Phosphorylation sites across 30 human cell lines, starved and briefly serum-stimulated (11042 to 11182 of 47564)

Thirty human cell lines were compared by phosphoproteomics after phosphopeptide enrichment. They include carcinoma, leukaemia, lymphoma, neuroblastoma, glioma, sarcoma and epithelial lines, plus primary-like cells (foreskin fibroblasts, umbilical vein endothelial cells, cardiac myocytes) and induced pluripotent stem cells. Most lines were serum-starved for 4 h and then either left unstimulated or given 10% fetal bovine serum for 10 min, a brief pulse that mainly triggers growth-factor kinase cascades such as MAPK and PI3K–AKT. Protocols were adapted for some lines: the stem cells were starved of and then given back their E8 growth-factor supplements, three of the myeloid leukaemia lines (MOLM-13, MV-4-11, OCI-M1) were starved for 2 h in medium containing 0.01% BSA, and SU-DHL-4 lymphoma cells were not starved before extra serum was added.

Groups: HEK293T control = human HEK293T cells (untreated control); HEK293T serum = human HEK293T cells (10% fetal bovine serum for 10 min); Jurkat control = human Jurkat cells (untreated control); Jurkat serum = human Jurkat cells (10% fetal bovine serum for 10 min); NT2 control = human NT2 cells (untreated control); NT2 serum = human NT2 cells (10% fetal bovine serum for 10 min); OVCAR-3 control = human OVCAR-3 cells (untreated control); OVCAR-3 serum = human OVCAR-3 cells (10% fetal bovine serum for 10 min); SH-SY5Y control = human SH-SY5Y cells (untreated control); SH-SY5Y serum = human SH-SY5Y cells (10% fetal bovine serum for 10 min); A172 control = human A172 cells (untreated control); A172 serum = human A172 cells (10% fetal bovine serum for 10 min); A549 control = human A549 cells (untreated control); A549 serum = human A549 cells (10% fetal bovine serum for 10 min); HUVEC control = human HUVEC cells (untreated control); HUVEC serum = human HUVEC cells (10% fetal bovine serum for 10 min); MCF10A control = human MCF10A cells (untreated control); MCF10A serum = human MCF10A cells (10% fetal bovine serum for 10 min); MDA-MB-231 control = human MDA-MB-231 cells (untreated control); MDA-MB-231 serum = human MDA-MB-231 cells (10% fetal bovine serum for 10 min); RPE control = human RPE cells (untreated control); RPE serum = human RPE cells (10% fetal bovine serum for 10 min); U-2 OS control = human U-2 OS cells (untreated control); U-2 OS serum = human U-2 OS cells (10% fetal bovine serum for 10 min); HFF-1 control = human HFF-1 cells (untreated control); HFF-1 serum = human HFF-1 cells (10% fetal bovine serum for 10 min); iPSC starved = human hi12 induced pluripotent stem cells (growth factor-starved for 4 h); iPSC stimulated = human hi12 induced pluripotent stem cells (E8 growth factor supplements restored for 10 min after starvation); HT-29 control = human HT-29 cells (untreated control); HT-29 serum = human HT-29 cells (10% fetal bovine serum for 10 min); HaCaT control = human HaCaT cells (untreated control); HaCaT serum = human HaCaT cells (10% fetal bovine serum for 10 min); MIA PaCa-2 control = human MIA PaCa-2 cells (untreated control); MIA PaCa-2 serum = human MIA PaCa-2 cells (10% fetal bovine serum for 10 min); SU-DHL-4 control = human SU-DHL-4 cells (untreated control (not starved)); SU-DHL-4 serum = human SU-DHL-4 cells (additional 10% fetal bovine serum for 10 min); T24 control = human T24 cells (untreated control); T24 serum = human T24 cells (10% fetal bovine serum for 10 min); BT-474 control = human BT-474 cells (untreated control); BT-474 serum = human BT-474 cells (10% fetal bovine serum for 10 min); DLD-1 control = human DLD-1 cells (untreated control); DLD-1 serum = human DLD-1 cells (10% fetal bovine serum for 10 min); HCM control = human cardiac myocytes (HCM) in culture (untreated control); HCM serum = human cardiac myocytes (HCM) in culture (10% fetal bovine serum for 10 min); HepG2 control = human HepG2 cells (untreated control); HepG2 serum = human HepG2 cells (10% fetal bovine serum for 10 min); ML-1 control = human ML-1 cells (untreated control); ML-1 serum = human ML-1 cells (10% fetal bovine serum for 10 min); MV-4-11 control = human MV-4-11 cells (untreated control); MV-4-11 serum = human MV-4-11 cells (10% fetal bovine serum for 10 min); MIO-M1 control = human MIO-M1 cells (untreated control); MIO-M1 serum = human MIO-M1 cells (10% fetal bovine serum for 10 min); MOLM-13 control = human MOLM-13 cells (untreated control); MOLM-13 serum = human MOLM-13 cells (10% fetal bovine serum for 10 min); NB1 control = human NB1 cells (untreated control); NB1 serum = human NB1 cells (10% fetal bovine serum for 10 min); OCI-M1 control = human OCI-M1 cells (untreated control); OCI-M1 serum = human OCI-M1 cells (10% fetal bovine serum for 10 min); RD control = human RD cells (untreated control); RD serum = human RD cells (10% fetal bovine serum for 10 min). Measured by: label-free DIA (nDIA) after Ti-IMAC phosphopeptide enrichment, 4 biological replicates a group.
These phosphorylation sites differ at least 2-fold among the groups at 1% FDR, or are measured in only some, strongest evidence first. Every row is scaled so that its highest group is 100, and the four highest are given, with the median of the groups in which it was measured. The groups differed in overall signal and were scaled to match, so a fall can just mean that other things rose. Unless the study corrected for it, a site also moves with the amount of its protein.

| symbol | residue | accession | description | levels |
| --- | --- | --- | --- | --- |
| SLC12A2 | T212 | P55011 | Solute carrier family 12 member 2 | HaCaT serum (100), RD control (51), HaCaT control (47), RD serum (43), median of 50 (9) |
| MAPK7 | S731 | Q13164 | Mitogen-activated protein kinase 7 | BT-474 serum (100), A172 serum (88), HUVEC serum (80), HUVEC control (75), median of 28 (18) |
| SLC4A10 | S238 | Q6U841 | Sodium-driven chloride bicarbonate exchanger | NT2 control (100), MIA PaCa-2 control (85), OVCAR-3 control (82), MIA PaCa-2 serum (72), median of 52 (6) |
| KDM2B | S474 | Q8NHM5 | Lysine-specific demethylase 2B | NT2 control (100), SU-DHL-4 serum (69), SU-DHL-4 control (64), T24 serum (42), median of 22 (5) |
| XPO5 | S416 | Q9HAV4 | Exportin-5 | MIA PaCa-2 control (100), MIA PaCa-2 serum (91), Jurkat control (27), HaCaT control (18), median of 20 (5) |
| DOT1L | S374 | Q8TEK3 | Histone-lysine N-methyltransferase, H3 lysine-79 specific | MOLM-13 control (100), MOLM-13 serum (90), Jurkat control (79), MIA PaCa-2 control (77), median of 58 (25) |
| RASD1 | T132 | Q9Y272 | Dexamethasone-induced Ras-related protein 1 | OCI-M1 control (100), MV-4-11 serum (63), MV-4-11 control (60), OCI-M1 serum (53), median of 12 (32) |
| AGAP2 | S927 | Q99490 | Arf-GAP with GTPase, ANK repeat and PH domain-containing protein 2 | MV-4-11 serum (100), MV-4-11 control (91), OCI-M1 serum (77), Jurkat serum (64), median of 22 (3) |
| FLNC | S2718 | Q14315 | Filamin-C | HFF-1 serum (100), iPSC starved (85), iPSC stimulated (78), HFF-1 control (19), median of 18 (5) |
| BICRAL | S675 | Q6AI39 | BRD4-interacting chromatin-remodeling complex-associated protein-like | SU-DHL-4 control (100), SU-DHL-4 serum (90), HFF-1 control (55), HT-29 control (46), median of 60 (21) |
| PTPRU | S853 | Q92729 | Receptor-type tyrosine-protein phosphatase U | MCF10A control (100), NT2 control (92), HEK293T control (89), HEK293T serum (76), median of 46 (18) |
| LIG1 | S66 | P18858 | DNA ligase 1 | U-2 OS serum (100), U-2 OS control (58), Jurkat serum (29), iPSC stimulated (25), median of 50 (8) |
| ASF1B | T179 | Q9NVP2 | Histone chaperone ASF1B | OCI-M1 serum (100), DLD-1 control (93), MOLM-13 control (93), OCI-M1 control (92), median of 48 (11) |
| CARHSP1 | S147 | Q9Y2V2 | Calcium-regulated heat-stable protein 1 | OVCAR-3 serum (100), Jurkat serum (100), SH-SY5Y serum (96), OVCAR-3 control (87), median of 32 (40) |
| TRIP11 | T1846 | Q15643 | Thyroid receptor-interacting protein 11 | HUVEC control (100), HUVEC serum (80), A172 control (46), A172 serum (44), median of 60 (20) |
| TRIP11 | S1842 | Q15643 | Thyroid receptor-interacting protein 11 | HUVEC control (100), HUVEC serum (80), A172 control (46), A172 serum (44), median of 60 (20) |
| DKC1 | S451 | O60832 | H/ACA ribonucleoprotein complex subunit DKC1 | HEK293T control (100), OVCAR-3 serum (98), RD serum (90), RD control (89), median of 60 (15) |
| STARD3NL | S21 | O95772 | STARD3 N-terminal-like protein | HCM serum (100), HCM control (90), HUVEC control (61), ML-1 control (57), median of 36 (33) |
| RAB4B | S193 | P61018 | Ras-related protein Rab-4B | HCM control (100), MV-4-11 control (70), HCM serum (57), HFF-1 serum (53), median of 28 (9) |
| AJUBA | S175 | Q96IF1 | LIM domain-containing protein ajuba | HepG2 serum (100), HepG2 control (66), ML-1 control (65), RPE control (59), median of 40 (12) |
| RAB11FIP1 | S545 | Q6WKZ4 | Rab11 family-interacting protein 1 | MOLM-13 control (100), MOLM-13 serum (98), HaCaT control (86), HaCaT serum (80), median of 56 (30) |
| CALD1 | S759 | Q05682 | Caldesmon | HFF-1 serum (100), HFF-1 control (70), HCM serum (48), MIO-M1 serum (44), median of 42 (8) |
| RAI14 | S915 | Q9P0K7 | Ankycorbin | HUVEC control (100), HUVEC serum (87), HFF-1 serum (82), HFF-1 control (51), median of 48 (9) |
| POLA2 | S152 | Q14181 | DNA polymerase alpha subunit B | NT2 control (100), NT2 serum (80), HEK293T control (66), SU-DHL-4 control (59), median of 56 (18) |
| HIVEP3 | S1012 | Q5T1R4 | Transcription factor HIVEP3 | ML-1 control (100), MIA PaCa-2 serum (90), MIA PaCa-2 control (84), ML-1 serum (82), median of 30 (41) |
| NR3C2 | S250 | P08235 | Mineralocorticoid receptor | RPE control (100), ML-1 control (92), ML-1 serum (91), RPE serum (61), median of 24 (14) |
| GAB1 | T387 | Q13480 | GRB2-associated-binding protein 1 | HCM serum (100), MIO-M1 serum (81), HCM control (79), HFF-1 serum (61), median of 52 (12) |
| PKN2 | S110 | Q16513 | Serine/threonine-protein kinase N2 | MCF10A serum (100), ML-1 control (87), MCF10A control (77), RD serum (76), median of 60 (24) |
| GRAMD1B | S550 | Q3KR37 | Protein Aster-B | NB1 control (100), NB1 serum (96), A549 control (57), HT-29 control (55), median of 44 (6) |
| KIF18B | S822 | Q86Y91 | Kinesin-like protein KIF18B | MOLM-13 control (100), OVCAR-3 control (96), MOLM-13 serum (84), OVCAR-3 serum (82), median of 38 (14) |
| PHC1 | S645 | P78364 | Polyhomeotic-like protein 1 | iPSC stimulated (100), iPSC starved (87), U-2 OS serum (56), U-2 OS control (53), median of 48 (5) |
| PPM1G | S183 | O15355 | Protein phosphatase 1G | U-2 OS serum (100), MIA PaCa-2 control (94), iPSC starved (91), RD serum (85), median of 56 (16) |
| RNF169 | T554 | Q8NCN4 | E3 ubiquitin-protein ligase RNF169 | OCI-M1 control (100), OCI-M1 serum (90), SU-DHL-4 control (45), Jurkat serum (41), median of 56 (22) |
| HUWE1 | S2593 | Q7Z6Z7 | E3 ubiquitin-protein ligase HUWE1 | HaCaT serum (100), MV-4-11 serum (71), MV-4-11 control (69), HCM serum (39), median of 20 (19) |
| FAM117A | S201 | Q9C073 | Protein FAM117A | OCI-M1 control (100), OCI-M1 serum (78), BT-474 control (20), MV-4-11 control (20), median of 40 (2) |
| MAP1B | S343 | P46821 | Microtubule-associated protein 1B | A172 serum (100), A172 control (93), NB1 control (55), iPSC stimulated (44), median of 32 (13) |
| SIPA1L1 | S1603 | O43166 | Signal-induced proliferation-associated 1-like protein 1 | HFF-1 control (100), HFF-1 serum (68), MCF10A serum (56), MCF10A control (47), median of 52 (14) |
| GMIP | S421 | Q9P107 | GEM-interacting protein | MV-4-11 serum (100), MV-4-11 control (95), MOLM-13 control (83), OCI-M1 serum (81), median of 26 (4) |
| POLA2 | S141 | Q14181 | DNA polymerase alpha subunit B | NT2 control (100), HEK293T control (88), HEK293T serum (86), NT2 serum (84), median of 60 (33) |
| SMAD2 | S458 | Q15796 | Mothers against decapentaplegic homolog 2 | A549 control (100), OCI-M1 control (83), BT-474 serum (83), Jurkat serum (76), median of 50 (38) |
| ADAM19 | S802 | Q9H013 | Disintegrin and metalloproteinase domain-containing protein 19 | A172 serum (100), A172 control (88), RPE control (79), RPE serum (73), median of 40 (8) |
| SNX30 | S40 | Q5VWJ9 | Sorting nexin-30 | RPE control (100), A172 serum (94), RPE serum (93), A172 control (92), median of 58 (17) |
| CASP8AP2 | T460 | Q9UKL3 | CASP8-associated protein 2 | iPSC stimulated (100), BT-474 control (70), iPSC starved (66), MOLM-13 serum (47), median of 42 (15) |
| PHF20L1 | S313 | A8MW92 | PHD finger protein 20-like protein 1 | Jurkat serum (100), Jurkat control (87), MV-4-11 serum (63), U-2 OS serum (61), median of 50 (13) |
| GART | S796 | P22102 | Trifunctional purine biosynthetic protein adenosine-3 | MCF10A serum (100), SU-DHL-4 control (88), MCF10A control (80), SU-DHL-4 serum (73), median of 58 (16) |
| NOS1AP | S374 | O75052 | Carboxyl-terminal PDZ ligand of neuronal nitric oxide synthase protein | HepG2 serum (100), ML-1 serum (100), DLD-1 serum (98), DLD-1 control (92), median of 50 (14) |
| SHB | S10 | Q15464 | SH2 domain-containing adapter protein B | HT-29 control (100), HCM control (92), DLD-1 control (91), DLD-1 serum (68), median of 20 (38) |
| RUNX2 | S275 | Q13950 | Runt-related transcription factor 2 | DLD-1 control (100), DLD-1 serum (90), RPE control (77), MV-4-11 serum (77), median of 36 (11) |
| PKM | S333 | P14618 | Pyruvate kinase PKM | ML-1 control (100), DLD-1 control (88), MIO-M1 control (86), ML-1 serum (60), median of 40 (9) |
| NUMBL | S263 | Q9Y6R0 | Numb-like protein | HFF-1 control (100), HFF-1 serum (81), A172 control (66), A172 serum (63), median of 58 (12) |
| SIPA1L2 | S1461 | Q9P2F8 | Signal-induced proliferation-associated 1-like protein 2 | ML-1 serum (100), NB1 serum (79), OVCAR-3 serum (77), HUVEC serum (66), median of 46 (12) |
| RABEP1 | S374 | Q15276 | Rab GTPase-binding effector protein 1 | BT-474 control (100), OCI-M1 control (90), BT-474 serum (89), MIA PaCa-2 control (88), median of 60 (23) |
| TICRR | S838 | Q7Z2Z1 | Treslin | Jurkat serum (100), Jurkat control (93), NT2 serum (69), HEK293T serum (62), median of 46 (14) |
| P2RY8 | S324 | Q86VZ1 | S-geranylgeranyl-glutathione receptor P2RY8 | SU-DHL-4 control (100), SU-DHL-4 serum (87), MOLM-13 serum (37), MOLM-13 control (35), median of 12 (5) |
| ESCO2 | S512 | Q56NI9 | N-acetyltransferase ESCO2 | SU-DHL-4 serum (100), MOLM-13 control (92), MOLM-13 serum (89), Jurkat control (87), median of 56 (25) |
| MACO1 | S244 | Q8N5G2 | Macoilin | MIO-M1 serum (100), MCF10A serum (67), ML-1 serum (39), MDA-MB-231 serum (30), median of 38 (3) |
| NBEA | S2575 | Q8NFP9 | Neurobeachin | RPE serum (100), NB1 serum (29), ML-1 serum (26), HFF-1 serum (21), median of 30 (2) |
| FCHO2 | T453 | Q0JRZ9 | F-BAR domain only protein 2 | OVCAR-3 control (100), HFF-1 control (96), A172 serum (94), HUVEC control (91), median of 28 (28) |
| SEPTIN10 | S28 | Q9P0V9 | Septin-10 | HT-29 serum (100), HT-29 control (84), HaCaT control (78), HaCaT serum (56), median of 48 (15) |
| RAPGEF6 | T1507 | Q8TEU7 | Rap guanine nucleotide exchange factor 6 | HFF-1 serum (100), MOLM-13 serum (43), MV-4-11 serum (43), MOLM-13 control (39), median of 60 (13) |
| SF3B1 | T341 | O75533 | Splicing factor 3B subunit 1 | MV-4-11 serum (100), MOLM-13 serum (97), MV-4-11 control (96), SH-SY5Y control (95), median of 42 (62) |
| CEP89 | S40 | Q96ST8 | Centrosomal protein of 89 kDa | A172 control (100), A172 serum (86), MIO-M1 serum (80), MIO-M1 control (73), median of 60 (10) |
| CEP89 | S44 | Q96ST8 | Centrosomal protein of 89 kDa | A172 control (100), A172 serum (86), MIO-M1 serum (80), MIO-M1 control (73), median of 60 (10) |
| BLTP3A | S1106 | Q6BDS2 | Bridge-like lipid transfer protein family member 3A | MOLM-13 serum (100), Jurkat control (82), MOLM-13 control (79), Jurkat serum (73), median of 42 (25) |
| DAGLB | S579 | Q8NCG7 | Diacylglycerol lipase-beta | U-2 OS serum (100), U-2 OS control (89), NB1 serum (41), NB1 control (36), median of 48 (8) |
| RTCB | S300 | Q9Y3I0 | RNA-splicing ligase RtcB homolog | MOLM-13 serum (100), MOLM-13 control (90), SH-SY5Y serum (57), SH-SY5Y control (52), median of 60 (9) |
| TRAPPC9 | S953 | Q96Q05 | Trafficking protein particle complex subunit 9 | SH-SY5Y serum (100), MDA-MB-231 serum (96), OCI-M1 control (96), OCI-M1 serum (95), median of 60 (27) |
| E2F8 | S417 | A0AVK6 | Transcription factor E2F8 | MOLM-13 control (100), SU-DHL-4 serum (99), SU-DHL-4 control (98), MOLM-13 serum (96), median of 48 (49) |
| G6PD | S123 | P11413 | Glucose-6-phosphate 1-dehydrogenase | A549 serum (100), A549 control (97), HFF-1 control (68), HFF-1 serum (65), median of 36 (7) |
| FLOT1 | S385 | O75955 | Flotillin-1 | HFF-1 serum (100), RPE serum (94), HFF-1 control (69), HCM serum (51), median of 22 (20) |
| LARS1 | T224 | Q9P2J5 | Leucine--tRNA ligase, cytoplasmic | MOLM-13 serum (100), MOLM-13 control (91), SU-DHL-4 control (51), OCI-M1 control (46), median of 14 (16) |
| PLEKHA7 | S556 | Q6IQ23 | Pleckstrin homology domain-containing family A member 7 | BT-474 serum (100), HaCaT control (98), HT-29 control (93), BT-474 control (81), median of 26 (21) |
| SEC22B | S137 | O75396 | Vesicle-trafficking protein SEC22b | MDA-MB-231 serum (100), RPE serum (86), ML-1 serum (75), MIO-M1 serum (58), median of 60 (11) |
| ARHGAP23 | S554 | Q9P227 | Rho GTPase-activating protein 23 | A172 serum (100), RPE serum (97), HFF-1 serum (87), iPSC stimulated (80), median of 48 (17) |
| CCDC88A | S1820 | Q3V6T2 | Girdin | HCM control (100), RPE serum (86), HCM serum (77), RD control (60), median of 48 (16) |
| DDN | S567 | O94850 | Dendrin | OCI-M1 control (100), OCI-M1 serum (96), NB1 serum (41), NB1 control (38), median of 18 (6) |
| KMT2A | S197 | Q03164 | Histone-lysine N-methyltransferase 2A | HEK293T control (100), OCI-M1 serum (70), OCI-M1 control (66), NT2 control (65), median of 60 (23) |
| GRWD1 | S344 | Q9BQ67 | Glutamate-rich WD repeat-containing protein 1 | OCI-M1 serum (100), OCI-M1 control (86), DLD-1 serum (82), DLD-1 control (79), median of 60 (34) |
| TACC2 | S1768 | O95359 | Transforming acidic coiled-coil-containing protein 2 | HaCaT control (100), HaCaT serum (90), OVCAR-3 control (37), OVCAR-3 serum (34), median of 10 (6) |
| TAOK1 | T414 | Q7L7X3 | Serine/threonine-protein kinase TAO1 | MIO-M1 serum (100), MDA-MB-231 serum (70), HUVEC control (60), HCM serum (53), median of 46 (28) |
| PAICS | S27 | P22234 | Bifunctional phosphoribosylaminoimidazole carboxylase/phosphoribosylaminoimidazole succinocarboxamide synthetase | Jurkat serum (100), Jurkat control (99), iPSC stimulated (77), iPSC starved (76), median of 60 (28) |
| PTPN13 | S499 | Q12923 | Tyrosine-protein phosphatase non-receptor type 13 | HFF-1 control (100), HEK293T control (70), HFF-1 serum (68), HEK293T serum (51), median of 38 (8) |
| KLF16 | S109 | Q9BXK1 | Krueppel-like factor 16 | iPSC starved (100), NT2 control (100), Jurkat serum (96), MDA-MB-231 serum (94), median of 58 (64) |
| SCP2 | S516 | P22307 | Sterol carrier protein 2 | HFF-1 serum (100), HCM serum (83), HT-29 control (76), HFF-1 control (55), median of 32 (15) |
| SPHK2 | S414 | Q9NRA0 | Sphingosine kinase 2 | HT-29 serum (100), HT-29 control (77), A172 control (59), A172 serum (57), median of 60 (13) |
| WDR75 | S664 | Q8IWA0 | WD repeat-containing protein 75 | NT2 control (100), HEK293T control (88), NT2 serum (68), OCI-M1 control (50), median of 38 (16) |
| ARHGAP32 | S613 | A7KAX9 | Rho GTPase-activating protein 32 | BT-474 serum (100), BT-474 control (54), DLD-1 serum (53), HaCaT serum (44), median of 52 (9) |
| ERCC6L | S807 | Q2NKX8 | DNA excision repair protein ERCC-6-like | Jurkat control (100), Jurkat serum (86), HaCaT serum (81), HEK293T control (78), median of 54 (20) |
| ZNF280C | T540 | Q8ND82 | Zinc finger protein 280C | SU-DHL-4 control (100), DLD-1 control (89), HEK293T control (84), SU-DHL-4 serum (83), median of 58 (21) |
| SBNO1 | S794 | A3KN83 | Protein strawberry notch homolog 1 | MIA PaCa-2 serum (100), SU-DHL-4 serum (67), MDA-MB-231 serum (62), MOLM-13 control (31), median of 60 (12) |
| PKM | S362 | P14618 | Pyruvate kinase PKM | ML-1 control (100), HFF-1 control (85), ML-1 serum (64), RPE control (37), median of 42 (15) |
| FAM117B | S307 | Q6P1L5 | Protein FAM117B | OVCAR-3 control (100), OVCAR-3 serum (81), HT-29 control (67), Jurkat control (56), median of 60 (11) |
| KDM2B | S832 | Q8NHM5 | Lysine-specific demethylase 2B | MV-4-11 serum (100), MV-4-11 control (74), iPSC stimulated (41), SU-DHL-4 serum (30), median of 38 (4) |
| SLC25A5 | S22 | P05141 | ADP/ATP translocase 2 | MCF10A control (100), HepG2 control (80), HT-29 control (65), MIA PaCa-2 serum (56), median of 44 (18) |
| PRP4K | S368 | Q13523 | Serine/threonine-protein kinase PRP4 homolog | HEK293T control (100), MIA PaCa-2 control (97), T24 serum (91), SH-SY5Y control (77), median of 58 (15) |
| MSL3 | S311 | Q8N5Y2 | MSL complex subunit 3 | HepG2 control (100), SU-DHL-4 control (96), HepG2 serum (95), A172 control (82), median of 30 (28) |
| ZNF827 | S760 | Q17R98 | Zinc finger protein 827 | RPE control (100), NB1 serum (79), NB1 control (75), RPE serum (73), median of 48 (29) |
| NCOA7 | S89 | Q8NI08 | Nuclear receptor coactivator 7 | NB1 serum (100), ML-1 control (91), NB1 control (77), ML-1 serum (76), median of 50 (11) |
| TPPP | T14 | O94811 | Tubulin polymerization-promoting protein | NB1 control (100), NB1 serum (84), HT-29 serum (76), HT-29 control (74), median of 46 (7) |
| NEO1 | S1194 | Q92859 | Neogenin | ML-1 serum (100), ML-1 control (89), MIO-M1 serum (79), A549 control (61), median of 54 (13) |
| MTA3 | S428 | Q9BTC8 | Metastasis-associated protein MTA3 | NT2 control (100), NT2 serum (96), iPSC stimulated (72), SU-DHL-4 serum (69), median of 60 (12) |
| MOCS2 | S20 | O96007 | Molybdopterin synthase catalytic subunit | Jurkat serum (100), Jurkat control (92), HCM serum (68), MDA-MB-231 serum (64), median of 60 (20) |
| ADRA2A | S346 | P08913 | Alpha-2A adrenergic receptor | HT-29 control (100), NB1 serum (74), NB1 control (73), HT-29 serum (68), median of 16 (5) |
| CTNNA1 | S851 | P35221 | Catenin alpha-1 | HUVEC control (100), HUVEC serum (86), MCF10A serum (60), HCM control (54), median of 46 (17) |
| FOXJ2 | S172 | Q9P0K8 | Forkhead box protein J2 | U-2 OS serum (100), U-2 OS control (89), Jurkat serum (69), HaCaT control (68), median of 60 (17) |
| NACA | Y1975 | E9PAV3 | Nascent polypeptide-associated complex subunit alpha, muscle-specific form | T24 serum (100), OCI-M1 control (95), iPSC starved (85), OCI-M1 serum (78), median of 52 (19) |
| ARHGEF40 | S1443 | Q8TER5 | Rho guanine nucleotide exchange factor 40 | U-2 OS serum (100), U-2 OS control (76), MDA-MB-231 serum (23), MDA-MB-231 control (19), median of 34 (5) |
| TBC1D10A | S18 | Q9BXI6 | TBC1 domain family member 10A | HT-29 serum (100), HaCaT serum (88), HT-29 control (88), OVCAR-3 control (85), median of 50 (20) |
| WDCP | S468 | Q9H6R7 | WD repeat and coiled-coil-containing protein | iPSC stimulated (100), iPSC starved (96), Jurkat control (94), HCM control (94), median of 44 (48) |
| BAIAP2L1 | S354 | Q9UHR4 | BAR/IMD domain-containing adapter protein 2-like 1 | HT-29 serum (100), HT-29 control (99), HaCaT control (89), HaCaT serum (81), median of 38 (12) |
| NCAPH2 | S492 | Q6IBW4 | Condensin-2 complex subunit H2 | SU-DHL-4 control (100), SU-DHL-4 serum (77), T24 serum (72), HaCaT control (59), median of 36 (17) |
| BRD2 | Y40 | P25440 | Bromodomain-containing protein 2 | MIO-M1 serum (100), DLD-1 serum (81), SU-DHL-4 control (81), BT-474 serum (69), median of 56 (20) |
| MEN1 | T594 | O00255 | Menin | OCI-M1 control (100), OCI-M1 serum (89), Jurkat serum (58), MOLM-13 serum (55), median of 32 (20) |
| NIN | S269 | Q8N4C6 | Ninein | MV-4-11 control (100), MV-4-11 serum (87), MIO-M1 serum (79), SU-DHL-4 control (72), median of 56 (19) |
| CARD9 | S425 | Q9H257 | Caspase recruitment domain-containing protein 9 | MV-4-11 control (100), MV-4-11 serum (99), OCI-M1 serum (23), OCI-M1 control (18), median of 16 (6) |
| HDAC7 | S486 | Q8WUI4 | Histone deacetylase 7 | OVCAR-3 control (100), OVCAR-3 serum (98), HFF-1 serum (84), MIO-M1 serum (79), median of 60 (20) |
| TAX1BP3 | S32 | O14907 | Tax1-binding protein 3 | A172 serum (100), A172 control (89), RPE serum (50), RPE control (34), median of 32 (14) |
| PTPN13 | S301 | Q12923 | Tyrosine-protein phosphatase non-receptor type 13 | ML-1 control (100), MCF10A serum (85), MCF10A control (64), NB1 serum (55), median of 36 (11) |
| MOV10 | S969 | Q9HCE1 | Helicase MOV-10 | HepG2 serum (100), HepG2 control (84), RD serum (71), RD control (68), median of 56 (26) |
| HNRNPH3 | S328 | P31942 | Heterogeneous nuclear ribonucleoprotein H3 | MCF10A control (100), MCF10A serum (85), Jurkat serum (52), OCI-M1 serum (47), median of 44 (17) |
| HIVEP3 | S993 | Q5T1R4 | Transcription factor HIVEP3 | MV-4-11 control (100), MV-4-11 serum (88), ML-1 serum (86), MIA PaCa-2 control (84), median of 40 (18) |
| RYBP | S127 | Q8N488 | RING1 and YY1-binding protein | MV-4-11 serum (100), MV-4-11 control (94), U-2 OS control (67), U-2 OS serum (56), median of 58 (12) |
| HSP90B1 | S447 | P14625 | Endoplasmin | HCM control (100), HUVEC control (59), HCM serum (55), HUVEC serum (50), median of 44 (6) |
| MARF1 | S746 | Q9Y4F3 | Meiosis regulator and mRNA stability factor 1 | NB1 control (100), HepG2 control (75), NB1 serum (62), HepG2 serum (58), median of 54 (8) |
| AGPS | S42 | O00116 | Alkyldihydroxyacetonephosphate synthase, peroxisomal | NB1 serum (100), NB1 control (90), OCI-M1 serum (23), HepG2 serum (20), median of 14 (1) |
| MYH9 | S1195 | P35579 | Myosin-9 | ML-1 serum (100), ML-1 control (94), MCF10A control (70), MCF10A serum (58), median of 34 (13) |
| STRIP2 | S354 | Q9ULQ0 | Striatin-interacting protein 2 | HaCaT control (100), HaCaT serum (94), HEK293T control (83), HEK293T serum (71), median of 48 (21) |
| TOM1L2 | T164 | Q6ZVM7 | TOM1-like protein 2 | HaCaT control (100), OVCAR-3 serum (79), HaCaT serum (72), MDA-MB-231 serum (61), median of 46 (7) |
| DENND2B | S32 | P78524 | DENN domain-containing protein 2B | A172 serum (100), A172 control (88), OVCAR-3 control (86), MIO-M1 control (51), median of 44 (6) |
| AGAP3 | S443 | Q96P47 | Arf-GAP with GTPase, ANK repeat and PH domain-containing protein 3 | HUVEC control (100), HT-29 control (98), HT-29 serum (96), HUVEC serum (90), median of 52 (50) |
| BRAF | S750 | P15056 | Serine/threonine-protein kinase B-raf | Jurkat serum (100), Jurkat control (73), HT-29 control (63), HT-29 serum (61), median of 60 (12) |
| CEP164 | S407 | Q9UPV0 | Centrosomal protein of 164 kDa | SH-SY5Y serum (100), SH-SY5Y control (99), NB1 control (73), RPE serum (73), median of 50 (20) |
| RPAP3 | S513 | Q9H6T3 | RNA polymerase II-associated protein 3 | HCM control (100), HCM serum (57), HT-29 control (42), MIO-M1 serum (31), median of 34 (8) |
| RGL1 | S520 | Q9NZL6 | Ral guanine nucleotide dissociation stimulator-like 1 | HCM control (100), HFF-1 serum (95), HFF-1 control (89), ML-1 control (82), median of 44 (7) |
| PRRC2C | T1980 | Q9Y520 | Protein PRRC2C | NB1 serum (100), NB1 control (86), iPSC stimulated (84), iPSC starved (68), median of 44 (29) |
| NDRG3 | S361 | Q9UGV2 | Protein NDRG3 | U-2 OS serum (100), MDA-MB-231 serum (69), MDA-MB-231 control (57), OCI-M1 serum (55), median of 60 (17) |
| SSH1 | S937 | Q8WYL5 | Protein phosphatase Slingshot homolog 1 | MIA PaCa-2 serum (100), RPE control (86), HaCaT control (85), HFF-1 control (79), median of 60 (15) |
| RNF214 | S176 | Q8ND24 | RING finger protein 214 | SH-SY5Y control (100), NT2 serum (94), HEK293T serum (91), HUVEC serum (86), median of 48 (28) |
| PALM2AKAP2 | S696 | Q9Y2D5 | PALM2-AKAP2 fusion protein | MDA-MB-231 serum (100), HCM serum (77), iPSC stimulated (70), OCI-M1 serum (49), median of 32 (26) |
| GLE1 | S88 | Q53GS7 | mRNA export factor GLE1 | MCF10A control (100), MCF10A serum (93), SU-DHL-4 control (76), HT-29 serum (76), median of 56 (32) |
| MCC | S702 | P23508 | Colorectal mutant cancer protein | NB1 control (100), HUVEC control (75), NB1 serum (66), HaCaT control (61), median of 30 (26) |